## Targeted polar metabolites in whole Drosophila melanogaster adults by sex and age

Virgin male and female Drosophila melanogaster were reared on banana medium, collected after eclosion and sampled at 5 or 31 days of age. Whole flies were extracted in water and methanol and measured with a targeted panel of polar metabolites. Whole-body female samples include ovaries and developing eggs, so sex differences partly reflect reproductive tissue.

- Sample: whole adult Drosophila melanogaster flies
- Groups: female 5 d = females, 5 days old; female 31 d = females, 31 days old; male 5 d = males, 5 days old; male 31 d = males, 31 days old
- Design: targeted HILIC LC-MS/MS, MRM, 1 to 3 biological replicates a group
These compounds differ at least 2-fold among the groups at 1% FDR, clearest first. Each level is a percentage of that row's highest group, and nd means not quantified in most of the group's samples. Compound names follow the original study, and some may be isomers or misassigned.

- 1-Methylhistidine or 3-Methylhistidine	female 5 d = 100, female 31 d = 97, male 5 d = 59, male 31 d = 6
- Kynurenine	female 5 d = 55, female 31 d = 100, male 5 d = 15, male 31 d = 29
- Acetylcholine	female 5 d = 100, female 31 d = 37, male 5 d = 45, male 31 d = 17
- 1-Methyladenosine	female 5 d = 100, female 31 d = 92, male 5 d = 40, male 31 d = 24
- Cytidine	female 5 d = 100, female 31 d = 69, male 5 d = 33, male 31 d = 26
- Pantothenic acid	female 5 d = 100, female 31 d = 77, male 5 d = 28, male 31 d = 35
- Linolenic acid	female 5 d = 31, female 31 d = 28, male 5 d = 90, male 31 d = 100
- Inosine	female 5 d = 100, female 31 d = 77, male 5 d = 39, male 31 d = 31
- Glyceraldehyde	female 5 d = 40, female 31 d = 100, male 5 d = 30, male 31 d = 69
- Dimethylglycine	female 5 d = 38, female 31 d = 95, male 5 d = 31, male 31 d = 100
- Lysine	female 5 d = 100, female 31 d = 79, male 5 d = 35, male 31 d = 35
- Pipecolic acid	female 5 d = 100, female 31 d = 83, male 5 d = 36, male 31 d = 34
- Phenylalanine	female 5 d = 100, female 31 d = 86, male 5 d = 35, male 31 d = 34
- Tryptophan	female 5 d = 43, female 31 d = 100, male 5 d = 42, male 31 d = 75
- Succinic acid	female 5 d = 48, female 31 d = 96, male 5 d = 54, male 31 d = 100

Many nucleosides and amino acid-related metabolites, including inosine, cytidine, 1-methyladenosine, lysine, pipecolic acid and phenylalanine, are highest in young females and reach only about a third of that level in males. This fits the large contribution of the ovaries to female body mass. Kynurenine is higher in females than in males, while linolenic acid is higher in males. The 31-day male group rests on a single sample, so its values are less certain than those of the other groups.